**Protein distribution across cytosolic, membrane and nuclear fractions of human CD4+ T cells before and after TCR stimulation [1-255 of 6130]**

Resting CD4+CD25− T cells were isolated from the blood of healthy donors. They were either left unstimulated or stimulated for 15 or 60 minutes with cross-linked anti-CD3 and anti-CD28 antibodies, which mimics T-cell receptor engagement plus co-stimulation. Each sample was then separated with a commercial kit into cytosolic, membrane and nuclear fractions, and the membrane fraction also contains mitochondria and other membranous organelles. The design lets a reader see where each protein sits in the cell and whether that changes soon after activation.

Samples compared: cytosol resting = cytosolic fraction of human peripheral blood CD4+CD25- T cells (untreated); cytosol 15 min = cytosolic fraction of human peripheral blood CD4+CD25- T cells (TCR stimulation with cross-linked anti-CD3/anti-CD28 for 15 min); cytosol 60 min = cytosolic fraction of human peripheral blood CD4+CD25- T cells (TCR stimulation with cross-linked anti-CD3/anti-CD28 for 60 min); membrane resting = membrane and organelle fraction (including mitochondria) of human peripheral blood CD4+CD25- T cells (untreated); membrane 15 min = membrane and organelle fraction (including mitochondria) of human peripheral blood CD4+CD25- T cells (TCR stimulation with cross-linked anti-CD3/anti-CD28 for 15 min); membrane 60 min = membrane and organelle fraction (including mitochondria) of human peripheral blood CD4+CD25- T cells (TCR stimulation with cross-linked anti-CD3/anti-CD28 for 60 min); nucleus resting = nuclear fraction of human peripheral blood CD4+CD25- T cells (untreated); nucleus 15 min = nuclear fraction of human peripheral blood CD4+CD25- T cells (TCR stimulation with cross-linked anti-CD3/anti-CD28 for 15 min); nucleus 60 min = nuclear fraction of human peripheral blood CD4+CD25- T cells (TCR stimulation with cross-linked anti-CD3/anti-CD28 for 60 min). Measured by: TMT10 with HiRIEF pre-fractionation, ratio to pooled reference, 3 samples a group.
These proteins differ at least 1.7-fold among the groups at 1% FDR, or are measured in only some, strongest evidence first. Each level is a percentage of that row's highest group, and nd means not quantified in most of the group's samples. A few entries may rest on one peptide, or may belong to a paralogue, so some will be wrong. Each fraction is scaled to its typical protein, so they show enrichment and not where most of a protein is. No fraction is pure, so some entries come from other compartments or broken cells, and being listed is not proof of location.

Gene,Accession,cytosol resting,cytosol 15 min,cytosol 60 min,membrane resting,membrane 15 min,membrane 60 min,nucleus resting,nucleus 15 min,nucleus 60 min
HMGN4,O00479,4,4,4,2,3,3,100,57,88
H3-7,Q5TEC6,3,3,4,3,3,3,89,65,100
H1-3,P16402,2,2,2,2,3,2,77,58,100
H2AZ1,P0C0S5,5,5,5,3,4,3,78,64,100
H4C1,P62805,5,4,5,3,4,4,83,66,100
HMGN2,P05204,4,4,4,3,4,3,100,72,89
H1-0,P07305,3,3,3,3,4,4,96,60,100
H1-4,P10412,3,3,2,3,3,3,79,59,100
ZMYND11,ENSP00000370996.1,4,4,4,3,4,3,71,71,100
H1-5,P16401,4,4,4,3,4,3,90,59,100
NOL6,Q9H6R4,3,3,3,4,4,3,61,56,100
HMGN1,P05114,4,4,4,3,4,4,100,84,92
H1-2,P16403,3,3,3,3,3,3,81,63,100
LMNA,P02545,3,3,3,3,4,3,77,70,100
VEZF1,ENSP00000464687.1,3,4,4,4,5,4,100,89,95
HP1BP3,Q5SSJ5,5,5,5,4,5,4,74,63,100
NOMO1,Q15155,2,4,4,85,78,100,22,29,13
PDCD11,Q14690,5,5,5,5,5,5,68,64,100
MACROH2A1,O75367,4,3,3,3,3,3,81,66,100
CENPC,Q03188,4,5,5,4,5,4,82,65,100
MECP2,P51608,5,5,5,4,5,4,88,81,100
HNRNPR,O43390,2,2,3,14,19,17,91,82,100
DERL1,ENSP00000389965.2,3,4,5,93,76,100,23,26,7
INO80B,Q9C086,5,4,5,7,8,8,75,68,100
SOX11,P35716,4,4,4,6,5,6,100,58,82
THOC5,Q13769,6,5,6,10,12,11,87,66,100
H2AX,P16104,5,5,5,4,4,4,94,74,100
PNN,Q9H307,5,6,6,11,12,12,76,68,100
ZNF800,Q2TB10,5,6,6,7,7,7,75,65,100
URB1,O60287,7,7,7,6,7,7,84,57,100
IKZF4,ENSP00000450020.1,5,4,4,10,11,13,92,80,100
TOP2B,Q02880,7,7,6,7,7,7,86,70,100
BAZ1B,Q9UIG0,6,7,7,6,7,7,89,69,100
STAG1,Q8WVM7,7,6,7,8,9,9,87,65,100
ING5,Q8WYH8,5,5,6,6,6,6,90,75,100
CEBPZ,Q03701,6,5,6,6,6,6,98,68,100
RBM19,Q9Y4C8,5,6,5,9,10,9,64,60,100
RSL1D1,O76021,6,6,6,8,9,8,90,75,100
SRCAP,ENSP00000378499.3,6,6,6,7,7,6,78,66,100
PRDM10,Q9NQV6,5,4,5,5,6,5,74,55,100
KMT5A,ENSP00000332995.5,6,6,6,3,3,4,88,73,100
PHF2,O75151,7,7,6,7,7,8,73,69,100
TCOF1,Q13428,3,3,3,5,5,5,65,47,100
UTP20,O75691,6,6,6,5,6,5,94,70,100
GAR1,Q9NY12,7,7,7,6,7,6,68,60,100
PWP2,Q15269,6,5,5,8,9,9,88,68,100
SMARCA5,O60264,7,7,8,8,8,8,81,60,100
BCL11B,Q9C0K0,5,5,5,5,6,6,73,83,100
PHIP,Q8WWQ0,8,7,7,6,6,6,82,71,100
TERF1,P54274,5,5,5,6,6,6,64,56,100
PHF3,Q92576,6,6,6,6,8,7,81,79,100
KMT2B,Q9UMN6,7,8,7,6,7,7,72,63,100
CTCF,P49711,6,6,6,7,8,8,73,64,100
PAF1,Q8N7H5,6,6,6,12,13,12,70,67,100
TPR,P12270,7,7,7,10,11,11,90,73,100
NUMA1,Q14980,10,9,10,5,5,5,75,77,100
TRIP12,Q14669,7,7,8,6,6,6,84,79,100
AHCTF1,Q8WYP5,7,7,7,6,7,6,84,67,100
NOP56,O00567,7,7,7,8,9,8,87,68,100
PDS5B,Q9NTI5,7,7,7,8,9,10,97,73,100
NOL11,Q9H8H0,10,10,10,8,9,7,80,82,100
THOC7,Q6I9Y2,6,6,5,10,12,12,83,70,100
NOC3L,Q8WTT2,6,6,6,6,7,6,89,62,100
TAF4,O00268,5,5,5,8,9,9,85,71,100
MACROH2A2,Q9P0M6,5,6,5,5,5,5,82,70,100
DDX18,Q9NVP1,7,7,7,7,8,8,87,65,100
CTDSPL2,Q05D32,6,6,6,6,7,7,84,73,100
RPF2,Q9H7B2,7,6,6,7,7,7,81,66,100
PPP1R10,Q96QC0,7,6,7,8,10,9,91,80,100
POLR1B,Q9H9Y6,10,10,10,8,8,7,86,64,100
H2AC21,Q8IUE6,4,5,6,3,4,3,74,41,100
EP400,Q96L91,6,7,6,8,9,9,74,69,100
NOP2,P46087,5,4,5,10,9,9,99,72,100
USP36,Q9P275,8,8,8,8,9,9,74,67,100
KRI1,Q8N9T8,6,6,6,9,10,10,81,61,100
C1orf131,ENSP00000321341.2,7,7,7,6,8,7,85,70,100
SLTM,Q9NWH9,7,6,7,9,9,10,74,69,100
KDM2A,ENSP00000309302.6,7,6,7,9,8,10,69,63,100
ARID2,Q68CP9,7,6,8,9,10,10,75,59,100
TAF1,P21675,7,7,7,10,11,11,86,63,100
CMAS,Q8NFW8,7,7,7,9,9,9,69,62,100
PPHLN1,Q8NEY8,4,4,4,8,8,9,98,74,100
TOP1,P11387,7,6,7,9,10,10,61,67,100
SPEN,Q96T58,8,8,8,7,8,8,76,77,100
HMGA1,P17096,5,6,7,4,5,4,69,49,100
BAZ1A,Q9NRL2,7,7,7,6,7,6,78,69,100
NABP2,Q9BQ15,7,7,5,16,16,15,94,76,100
ZC3H14,Q6PJT7,7,7,7,15,16,18,96,78,100
C1QBP,Q07021,8,9,9,94,89,100,31,32,20
BRD1,O95696,8,8,8,7,8,7,71,61,100
PRPF40A,ENSP00000386458.1,6,6,6,19,20,22,73,82,100
LMNB1,P20700,8,8,7,7,8,7,97,80,100
KMT2A,Q03164,8,8,8,7,7,7,69,68,100
TASOR,Q9UK61,10,9,9,7,8,8,87,73,100
DDX52,Q9Y2R4,6,7,7,7,8,8,79,61,100
HMGN3,ENSP00000482613.1,7,7,7,5,6,6,89,77,100
NAT10,Q9H0A0,8,8,8,8,8,8,94,68,100
DDX21,Q9NR30,7,7,7,9,9,9,69,65,100
THOC2,Q8NI27,8,8,7,11,13,12,94,72,100
CENPB,P07199,6,6,6,7,6,6,76,71,100
BRD2,P25440,7,8,9,23,24,29,80,75,100
NOLC1,Q14978,7,7,7,8,8,8,91,73,100
TBL3,Q12788,8,8,9,8,10,9,68,70,100
FBL,P22087,7,7,8,9,9,8,64,59,100
NCBP3,Q53F19,7,7,7,16,18,18,75,69,100
UTP14A,Q9BVJ6,7,8,7,7,8,7,75,64,100
L3MBTL3,Q96JM7,5,5,5,8,9,8,71,71,100
UBN1,Q9NPG3,6,6,6,7,8,8,94,75,100
ZBTB14,O43829,7,6,7,13,13,15,67,76,100
AURKAIP1,Q9NWT8,7,8,8,100,86,100,31,33,22
LBR,Q14739,8,8,8,24,24,29,74,70,100
THOC1,Q96FV9,8,8,8,11,13,12,90,65,100
RRP7A,Q9Y3A4,9,9,8,7,8,7,91,70,100
WDR43,Q15061,10,10,12,9,9,9,89,78,100
RBBP6,Q7Z6E9,8,8,8,17,18,19,84,77,100
TAF11,Q15544,7,8,7,9,11,10,63,63,100
XPC,Q01831,8,8,8,8,9,10,87,66,100
DKC1,O60832,8,8,8,10,10,10,71,67,100
PUM3,Q15397,7,6,7,10,11,10,66,73,100
CDC5L,Q99459,8,7,8,13,15,15,86,92,100
H1-10,Q92522,7,8,8,12,11,11,80,59,100
ZNF397,Q8NF99,5,5,6,5,7,5,100,81,94
NOP58,Q9Y2X3,8,8,8,10,10,10,82,69,100
LAS1L,Q9Y4W2,8,8,8,14,16,17,98,75,100
ENSP00000477762.1,ENSP00000477762.1,7,7,7,96,85,100,28,41,27
UBTF,ENSP00000431295.1,4,5,5,18,15,18,58,67,100
NOC2L,Q9Y3T9,8,7,8,8,8,7,77,60,100
MBD1,Q9UIS9,7,7,7,7,8,7,91,73,100
PRP4K,Q13523,8,8,8,21,23,24,91,74,100
MPHOSPH8,Q99549,8,7,7,7,8,7,73,78,100
ZNF292,ENSP00000342847.4,10,10,9,8,9,8,75,68,100
CASP10,Q92851,99,100,98,18,16,10,8,9,13
NFIC,P08651,7,6,7,7,9,9,90,94,100
ZBTB11,O95625,8,8,9,17,18,19,84,69,100
SAFB2,Q14151,7,7,7,11,13,13,88,76,100
RBM25,P49756,7,7,7,21,22,23,73,81,100
NOL8,Q76FK4,8,7,8,7,8,7,84,70,100
RBM15,ENSP00000480399.1,7,6,6,8,10,9,77,67,100
BPTF,ENSP00000388405.3,9,9,9,9,10,10,100,74,100
NAIF1,Q69YI7,2,2,3,3,3,3,43,69,100
SMC3,Q9UQE7,9,9,9,14,14,16,73,74,100
MEN1,O00255,8,8,8,9,10,9,73,65,100
TEX10,Q9NXF1,8,8,8,11,13,14,98,63,100
ZNF131,P52739,11,12,10,8,10,8,84,64,100
DDX10,Q13206,9,10,9,8,10,9,89,65,100
SENP7,Q9BQF6,9,9,8,11,11,11,78,72,100
VRK1,Q99986,11,12,12,8,9,8,77,72,100
SP110,Q9HB58,8,7,7,12,13,13,90,72,100
SMC5,Q8IY18,8,8,8,11,12,12,69,63,100
ZNF512,Q96ME7,7,7,7,12,11,12,69,63,100
CYCS,ENSP00000416479.1,8,8,8,91,87,100,32,30,17
DMAP1,Q9NPF5,7,7,7,8,9,9,71,70,100
NOP10,Q9NPE3,8,7,9,7,9,7,82,60,100
MTF2,Q9Y483,7,6,7,9,10,9,81,70,100
KAT7,O95251,7,8,7,9,10,9,85,69,100
RRP1B,Q14684,7,7,7,8,9,9,81,67,100
RFX1,P22670,7,6,8,12,12,13,77,75,100
TAF5L,O75529,8,8,10,16,18,19,66,72,100
USP3,ENSP00000268049.7,8,7,7,17,17,19,65,71,100
CCDC86,Q9H6F5,7,7,7,7,8,7,78,67,100
ZBTB2,Q8N680,10,9,9,9,9,8,94,67,100
KAT6A,Q92794,8,8,8,8,9,9,81,63,100
CDC73,Q6P1J9,8,8,8,13,14,13,77,74,100
NOL9,Q5SY16,8,8,9,17,18,20,98,69,100
PSIP1,O75475,8,8,8,8,8,8,90,89,100
HNRNPL,P14866,4,5,5,14,17,17,98,69,100
PHF11,Q9UIL8,5,5,5,5,6,6,73,69,100
LMNB2,Q03252,8,8,8,7,9,8,91,78,100
COA1,Q9GZY4,9,10,10,89,89,100,40,36,28
SRFBP1,Q8NEF9,7,7,7,10,11,10,76,74,100
ZNF638,Q14966,10,9,9,10,12,12,80,72,100
SAP18,O00422,9,9,9,12,14,13,90,84,100
RCC1,ENSP00000413644.1,8,8,8,8,9,9,93,73,100
ZNF362,Q5T0B9,7,7,7,6,7,9,64,53,100
NUP205,Q92621,9,8,9,11,11,11,85,62,100
INTS4,Q96HW7,11,11,10,17,18,19,86,71,100
BRPF1,ENSP00000398863.1,9,9,9,8,8,9,76,68,100
ARID4A,P29374,8,8,8,11,11,14,79,69,100
RRP12,Q5JTH9,9,9,9,9,10,9,100,70,92
USF1,ENSP00000356998.1,6,7,8,6,8,6,80,85,100
ZC3H11A,O75152,8,9,8,20,23,22,92,85,100
TAF12,Q16514,7,7,6,14,16,15,83,66,100
SMC1A,Q14683,9,9,9,15,15,17,76,81,100
SP140L,ENSP00000243810.7,7,8,8,7,7,7,81,64,100
GTF3C3,Q9Y5Q9,8,9,9,17,17,19,88,66,100
INTS6,Q9UL03,8,8,9,16,15,19,70,83,100
RIF1,Q5UIP0,13,12,13,10,11,11,100,72,99
PRPF8,Q6P2Q9,10,10,10,17,18,19,99,65,100
ERH,P84090,7,7,7,27,32,31,91,78,100
CCR6,P51684,9,8,10,78,83,100,33,30,21
PHF12,Q96QT6,6,6,7,7,9,8,70,66,100
MFAP1,P55081,8,7,6,13,14,14,81,62,100
NIPBL,Q6KC79,10,10,10,13,14,16,97,73,100
SUPT6H,Q7KZ85,10,10,10,11,12,11,84,67,100
ZBTB33,Q86T24,7,6,6,7,8,8,75,62,100
CRNKL1,Q9BZJ0,9,10,9,21,22,24,82,62,100
MYBBP1A,Q9BQG0,10,10,10,18,19,19,86,63,100
NHP2,Q9NX24,7,7,7,8,8,8,97,77,100
BMS1,Q14692,8,8,8,13,15,15,80,66,100
CBX8,Q9HC52,3,4,3,6,7,7,90,66,100
POLR1A,O95602,11,10,10,9,9,9,88,74,100
TERF2,Q15554,9,8,9,12,12,13,79,65,100
VIRMA,Q69YN4,9,10,9,19,20,22,96,69,100
UTP15,Q8TED0,12,12,12,9,10,12,89,94,100
CDYL,Q9Y232,7,7,7,9,10,10,65,57,100
SFPQ,P23246,9,9,9,18,21,22,91,80,100
MFF,Q9GZY8,10,11,12,86,85,100,31,34,24
KRR1,Q13601,9,9,9,12,12,12,76,74,100
PBRM1,Q86U86,8,8,8,9,9,9,92,70,100
POGZ,Q7Z3K3,10,11,10,16,15,17,70,64,100
NOVA2,Q9UNW9,7,7,8,7,7,8,87,69,100
SINHCAF,Q9NP50,9,8,9,29,31,34,95,73,100
SCAF4,O95104,10,9,10,16,16,18,91,73,100
KCTD18,Q6PI47,8,8,7,11,13,12,62,50,100
ZNF148,Q9UQR1,8,9,9,11,11,11,83,93,100
DIDO1,Q9BTC0,10,10,10,16,17,18,84,91,100
ATF2,ENSP00000386326.1,11,9,10,11,14,13,100,90,95
DDX27,Q96GQ7,11,11,11,13,14,14,90,69,100
THOC6,Q86W42,10,8,8,12,13,11,85,69,100
REXO4,Q9GZR2,8,8,9,13,14,13,77,62,100
KAT5,Q92993,7,8,8,10,11,10,69,66,100
UTP11,Q9Y3A2,10,10,9,12,13,11,89,77,100
SMC6,Q96SB8,8,9,9,11,11,12,87,75,100
MDC1,Q14676,8,8,8,9,10,9,71,67,100
MAFG,O15525,11,13,11,10,10,10,93,77,100
H1-1,Q02539,7,8,8,7,7,7,74,55,100
JADE2,Q9NQC1,10,10,10,12,12,13,79,62,100
MT2A,P02795,80,100,94,9,10,5,3,5,14
TAF6,P49848,11,10,11,12,13,12,92,76,100
NOP14,P78316,10,10,11,15,15,16,87,67,100
PHF14,O94880,8,8,8,8,9,9,77,62,100
COQ3,Q9NZJ6,11,13,14,97,93,100,36,33,28
NIP7,Q9Y221,11,11,10,13,15,14,83,74,100
ANKRD12,Q6UB98,8,7,8,10,11,11,76,79,100
SUPT3H,ENSP00000489899.1,4,4,5,13,14,16,87,76,100
VDAC3,Q9Y277,11,12,13,98,85,100,56,53,50
CCAR1,Q8IX12,11,9,10,22,24,25,79,77,100
CLK1,P49759,9,11,11,23,24,26,82,73,100
H2BC26,Q8N257,13,13,11,8,9,9,74,62,100
SP140,Q13342,15,15,14,10,9,8,88,76,100
IKZF3,Q9UKT9,10,10,10,12,13,13,74,72,100
NKRF,O15226,9,10,9,10,12,12,72,68,100
SNU13,P55769,11,11,11,12,12,12,93,83,100
TAP1,Q03518,12,12,13,93,89,100,35,37,26
LACTB,P83111,10,10,10,40,38,41,78,70,100
ATAD2,Q6PL18,11,10,10,10,9,9,83,72,100
ZNF384,Q8TF68,8,9,7,9,10,9,85,74,100
CENPV,Q7Z7K6,9,8,9,12,13,14,88,81,100
CSTF3,Q12996,10,10,8,18,22,20,78,74,100
VDAC1,P21796,12,12,13,93,88,100,44,45,35
EHMT1,ENSP00000490328.1,13,11,13,11,12,12,82,67,100
CBX7,O95931,8,8,8,16,12,13,86,81,100
TMSB4X,P62328,100,76,78,13,14,8,8,7,12
ZNF407,Q9C0G0,8,8,9,9,9,8,87,73,100
ZBTB1,Q9Y2K1,8,8,9,10,11,10,81,73,100

Histones, linker histones H1 and HMGN chromatin proteins peak strongly in the nuclear fraction, while the ER membrane proteins NOMO1 and DERL1 peak in the membrane fraction and NAA10 and PPP6C peak in the cytosol, so the separation behaves as intended. Many nuclear proteins read lower at 15 minutes than at rest or at 60 minutes. Because this dip is shared across chromatin proteins, it more likely reflects variation in nuclear-fraction yield than stimulation-driven movement. These kit-based fractions are crude, so moderate signal outside a protein's main compartment does not necessarily mean it resides there.